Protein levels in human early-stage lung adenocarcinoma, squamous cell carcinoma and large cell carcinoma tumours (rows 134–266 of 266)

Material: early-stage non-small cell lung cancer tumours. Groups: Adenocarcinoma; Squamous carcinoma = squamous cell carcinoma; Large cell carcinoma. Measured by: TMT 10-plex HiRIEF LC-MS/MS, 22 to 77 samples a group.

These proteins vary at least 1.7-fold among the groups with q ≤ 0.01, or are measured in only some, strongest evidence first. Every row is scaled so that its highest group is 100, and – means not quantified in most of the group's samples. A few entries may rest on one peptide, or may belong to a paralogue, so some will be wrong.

TFRC: Adenocarcinoma = 54, Squamous carcinoma = 100, Large cell carcinoma = 75; CEACAM6: Adenocarcinoma = 100, Squamous carcinoma = 44, Large cell carcinoma = 50; GPRC5C: Adenocarcinoma = 100, Squamous carcinoma = 54, Large cell carcinoma = 57; STEAP4: Adenocarcinoma = 100, Squamous carcinoma = 50, Large cell carcinoma = 57; ACOX2: Adenocarcinoma = 100, Squamous carcinoma = 56, Large cell carcinoma = 64; CDC45: Adenocarcinoma = 57, Squamous carcinoma = 100, Large cell carcinoma = 84; IGF1R: Adenocarcinoma = 59, Squamous carcinoma = 100, Large cell carcinoma = 52; CDC20: Adenocarcinoma = 47, Squamous carcinoma = 87, Large cell carcinoma = 100; TPX2: Adenocarcinoma = 56, Squamous carcinoma = 85, Large cell carcinoma = 100; BUB1B: Adenocarcinoma = 52, Squamous carcinoma = 84, Large cell carcinoma = 100; DLGAP5: Adenocarcinoma = 51, Squamous carcinoma = 76, Large cell carcinoma = 100; CDCA8: Adenocarcinoma = 50, Squamous carcinoma = 71, Large cell carcinoma = 100; SGMS2: Adenocarcinoma = 100, Squamous carcinoma = 57, Large cell carcinoma = 80; MACC1: Adenocarcinoma = 100, Squamous carcinoma = 49, Large cell carcinoma = 63; SARG: Adenocarcinoma = 100, Squamous carcinoma = 53, Large cell carcinoma = 60.
NDC80: Adenocarcinoma = 58, Squamous carcinoma = 92, Large cell carcinoma = 100; ZWILCH: Adenocarcinoma = 58, Squamous carcinoma = 82, Large cell carcinoma = 100; TTC39A: Adenocarcinoma = 100, Squamous carcinoma = 53, Large cell carcinoma = 75; CLDN3: Adenocarcinoma = 100, Squamous carcinoma = 53, Large cell carcinoma = 98; SLC43A3: Adenocarcinoma = 100, Squamous carcinoma = 56, Large cell carcinoma = 90; FOLR1: Adenocarcinoma = 100, Squamous carcinoma = 49, Large cell carcinoma = 67; CENPI: Adenocarcinoma = 54, Squamous carcinoma = 97, Large cell carcinoma = 100; ZC3H8: Adenocarcinoma = 57, Squamous carcinoma = 100, Large cell carcinoma = 78; CLIC6: Adenocarcinoma = 100, Squamous carcinoma = 51, Large cell carcinoma = 52; SFTPB: Adenocarcinoma = 100, Squamous carcinoma = 51, Large cell carcinoma = 56; BIRC5: Adenocarcinoma = 52, Squamous carcinoma = 82, Large cell carcinoma = 100; ERRFI1: Adenocarcinoma = 56, Squamous carcinoma = 42, Large cell carcinoma = 100; C16orf89: Adenocarcinoma = 100, Squamous carcinoma = 54, Large cell carcinoma = 52; FBP2: Adenocarcinoma = 100, Squamous carcinoma = 54, Large cell carcinoma = 75; LPIN2: Adenocarcinoma = 100, Squamous carcinoma = 56, Large cell carcinoma = 76.
LAMC2: Adenocarcinoma = 58, Squamous carcinoma = 100, Large cell carcinoma = 47; FANCI: Adenocarcinoma = 57, Squamous carcinoma = 97, Large cell carcinoma = 100; RBP1: Adenocarcinoma = 61, Squamous carcinoma = 100, Large cell carcinoma = 56; SULT1C2: Adenocarcinoma = 100, Squamous carcinoma = 54, Large cell carcinoma = 68; CDC7: Adenocarcinoma = 55, Squamous carcinoma = 86, Large cell carcinoma = 100; CD9: Adenocarcinoma = 67, Squamous carcinoma = 100, Large cell carcinoma = 54; GINS1: Adenocarcinoma = 55, Squamous carcinoma = 88, Large cell carcinoma = 100; HSPA4L: Adenocarcinoma = 53, Squamous carcinoma = 100, Large cell carcinoma = 67; COBL: Adenocarcinoma = 100, Squamous carcinoma = 55, Large cell carcinoma = 66; ARL6IP4: Adenocarcinoma = 58, Squamous carcinoma = 64, Large cell carcinoma = 100; LPCAT1: Adenocarcinoma = 100, Squamous carcinoma = 56, Large cell carcinoma = 95; CA13: Adenocarcinoma = 100, Squamous carcinoma = 56, Large cell carcinoma = 81; TMPRSS4: Adenocarcinoma = 59, Squamous carcinoma = 100, Large cell carcinoma = 41; GPC3: Adenocarcinoma = 55, Squamous carcinoma = 100, Large cell carcinoma = 48; KIFC1: Adenocarcinoma = 56, Squamous carcinoma = 83, Large cell carcinoma = 100.
CHDH: Adenocarcinoma = 100, Squamous carcinoma = 56, Large cell carcinoma = 64; MUC5B: Adenocarcinoma = 100, Squamous carcinoma = 50, Large cell carcinoma = 49; FAM3B: Adenocarcinoma = 100, Squamous carcinoma = 50, Large cell carcinoma = 50; ST3GAL5: Adenocarcinoma = 100, Squamous carcinoma = 56, Large cell carcinoma = 69; CRYM: Adenocarcinoma = 100, Squamous carcinoma = 52, Large cell carcinoma = 53; KIF4A: Adenocarcinoma = 56, Squamous carcinoma = 83, Large cell carcinoma = 100; DPP4: Adenocarcinoma = 100, Squamous carcinoma = 56, Large cell carcinoma = 71; GOLGA7B: Adenocarcinoma = 100, Squamous carcinoma = 55, Large cell carcinoma = 64; LAMB3: Adenocarcinoma = 66, Squamous carcinoma = 100, Large cell carcinoma = 50; POF1B: Adenocarcinoma = 54, Squamous carcinoma = 100, Large cell carcinoma = 39; CYP2S1: Adenocarcinoma = 51, Squamous carcinoma = 100, Large cell carcinoma = 47; HCAR3: Adenocarcinoma = 50, Squamous carcinoma = 100, Large cell carcinoma = 49; P3H2: Adenocarcinoma = 62, Squamous carcinoma = 100, Large cell carcinoma = 51; TRIP13: Adenocarcinoma = 53, Squamous carcinoma = 98, Large cell carcinoma = 100; PHGDH: Adenocarcinoma = 54, Squamous carcinoma = 100, Large cell carcinoma = 72.
KRT19: Adenocarcinoma = 72, Squamous carcinoma = 100, Large cell carcinoma = 57; CXCL17: Adenocarcinoma = 100, Squamous carcinoma = 60, Large cell carcinoma = 48; TACSTD2: Adenocarcinoma = 60, Squamous carcinoma = 100, Large cell carcinoma = 53; ST6GALNAC1: Adenocarcinoma = 100, Squamous carcinoma = 44, Large cell carcinoma = 50; PON3: Adenocarcinoma = 100, Squamous carcinoma = 53, Large cell carcinoma = 82; MFAP4: Adenocarcinoma = 100, Squamous carcinoma = 69, Large cell carcinoma = 53; RACGAP1: Adenocarcinoma = 50, Squamous carcinoma = 79, Large cell carcinoma = 100; HASPIN: Adenocarcinoma = 56, Squamous carcinoma = 100, Large cell carcinoma = 85; EPDR1: Adenocarcinoma = 100, Squamous carcinoma = 54, Large cell carcinoma = 70; UBXN10: Adenocarcinoma = 100, Squamous carcinoma = 54, Large cell carcinoma = 61; NRCAM: Adenocarcinoma = 60, Squamous carcinoma = 100, Large cell carcinoma = 52; ADH1B: Adenocarcinoma = 100, Squamous carcinoma = 58, Large cell carcinoma = 47; KCTD1: Adenocarcinoma = 62, Squamous carcinoma = 100, Large cell carcinoma = 54; PLA2G12B: Adenocarcinoma = 100, Squamous carcinoma = 53, Large cell carcinoma = 72; FMN1: Adenocarcinoma = 100, Squamous carcinoma = 57, Large cell carcinoma = 64.
LRRN4: Adenocarcinoma = 100, Squamous carcinoma = 57, Large cell carcinoma = 59; SCIN: Adenocarcinoma = 100, Squamous carcinoma = 57, Large cell carcinoma = 63; AGR3: Adenocarcinoma = 100, Squamous carcinoma = 49, Large cell carcinoma = 59; TYMS: Adenocarcinoma = 56, Squamous carcinoma = 80, Large cell carcinoma = 100; SHCBP1: Adenocarcinoma = 50, Squamous carcinoma = 58, Large cell carcinoma = 100; MYO6: Adenocarcinoma = 100, Squamous carcinoma = 57, Large cell carcinoma = 66; MKI67: Adenocarcinoma = 56, Squamous carcinoma = 83, Large cell carcinoma = 100; GDA: Adenocarcinoma = 40, Squamous carcinoma = 100, Large cell carcinoma = 38; HMGA2: Adenocarcinoma = 42, Squamous carcinoma = 100, Large cell carcinoma = 45; TENM4: Adenocarcinoma = 64, Squamous carcinoma = 100, Large cell carcinoma = 56; IGF2BP3: Adenocarcinoma = 38, Squamous carcinoma = 100, Large cell carcinoma = 63; TSPAN8: Adenocarcinoma = 100, Squamous carcinoma = 54, Large cell carcinoma = 69; SCEL: Adenocarcinoma = 100, Squamous carcinoma = 48, Large cell carcinoma = 88; MEGF6: Adenocarcinoma = 71, Squamous carcinoma = 100, Large cell carcinoma = 40; CXCL14: Adenocarcinoma = 67, Squamous carcinoma = 100, Large cell carcinoma = 49.
OTX1: Adenocarcinoma = 52, Squamous carcinoma = 100, Large cell carcinoma = 65; TPPP: Adenocarcinoma = 100, Squamous carcinoma = 91, Large cell carcinoma = 53; ABCA8: Adenocarcinoma = 100, Squamous carcinoma = 79, Large cell carcinoma = 53; GPD1: Adenocarcinoma = 100, Squamous carcinoma = 60, Large cell carcinoma = 52; PLIN2: Adenocarcinoma = 60, Squamous carcinoma = 55, Large cell carcinoma = 100; NGFR: Adenocarcinoma = 71, Squamous carcinoma = 100, Large cell carcinoma = 51; GPC4: Adenocarcinoma = 93, Squamous carcinoma = 100, Large cell carcinoma = 54; KRT19: Adenocarcinoma = 70, Squamous carcinoma = 100, Large cell carcinoma = 54; CALD1: Adenocarcinoma = 100, Squamous carcinoma = 65, Large cell carcinoma = 49; SDR16C5: Adenocarcinoma = 100, Squamous carcinoma = 55, Large cell carcinoma = 60; FRAS1: Adenocarcinoma = 67, Squamous carcinoma = 100, Large cell carcinoma = 58; PYGM: Adenocarcinoma = 100, Squamous carcinoma = 61, Large cell carcinoma = 57; IFRD1: Adenocarcinoma = 57, Squamous carcinoma = 65, Large cell carcinoma = 100; EMCN: Adenocarcinoma = 100, Squamous carcinoma = 56, Large cell carcinoma = 53; REEP6: Adenocarcinoma = 100, Squamous carcinoma = 54, Large cell carcinoma = 78.
SLC22A23: Adenocarcinoma = 81, Squamous carcinoma = 100, Large cell carcinoma = 56; FHL5: Adenocarcinoma = 100, Squamous carcinoma = 72, Large cell carcinoma = 56; KLC3: Adenocarcinoma = 56, Squamous carcinoma = 100, Large cell carcinoma = 69; TPD52L1: Adenocarcinoma = 59, Squamous carcinoma = 100, Large cell carcinoma = 56; GCH1: Adenocarcinoma = 53, Squamous carcinoma = 65, Large cell carcinoma = 100; RAB3B: Adenocarcinoma = 55, Squamous carcinoma = 100, Large cell carcinoma = 70; DES: Adenocarcinoma = 100, Squamous carcinoma = 77, Large cell carcinoma = 50; SLC15A2: Adenocarcinoma = 100, Squamous carcinoma = 60, Large cell carcinoma = 47; S100A9: Adenocarcinoma = 55, Squamous carcinoma = 100, Large cell carcinoma = 66; AREG: Adenocarcinoma = 61, Squamous carcinoma = 48, Large cell carcinoma = 100; MSI1: Adenocarcinoma = 55, Squamous carcinoma = 100, Large cell carcinoma = 69; EPB41: Adenocarcinoma = 90, Squamous carcinoma = 57, Large cell carcinoma = 100; LAD1: Adenocarcinoma = 62, Squamous carcinoma = 100, Large cell carcinoma = 48; CAPS: Adenocarcinoma = 100, Squamous carcinoma = 67, Large cell carcinoma = 48; CPA3: Adenocarcinoma = 100, Squamous carcinoma = 91, Large cell carcinoma = 54.
S100A8: Adenocarcinoma = 51, Squamous carcinoma = 100, Large cell carcinoma = 62; XDH: Adenocarcinoma = 100, Squamous carcinoma = 56, Large cell carcinoma = 64; YBX2: Adenocarcinoma = 66, Squamous carcinoma = 58, Large cell carcinoma = 100; PDZK1IP1: Adenocarcinoma = 100, Squamous carcinoma = 57, Large cell carcinoma = 64; CALHM6: Adenocarcinoma = 54, Squamous carcinoma = 60, Large cell carcinoma = 100; APCS: Adenocarcinoma = 100, Squamous carcinoma = 67, Large cell carcinoma = 53; RETN: Adenocarcinoma = 51, Squamous carcinoma = 100, Large cell carcinoma = 52; GBP5: Adenocarcinoma = 57, Squamous carcinoma = 67, Large cell carcinoma = 100; SPATA6: Adenocarcinoma = 87, Squamous carcinoma = 100, Large cell carcinoma = 58; SBSPON: Adenocarcinoma = 100, Squamous carcinoma = 80, Large cell carcinoma = 56; SLPI: Adenocarcinoma = 100, Squamous carcinoma = 86, Large cell carcinoma = 55; MMP1: Adenocarcinoma = 61, Squamous carcinoma = 100, Large cell carcinoma = 55; FABP6: Adenocarcinoma = 73, Squamous carcinoma = 100, Large cell carcinoma = 56.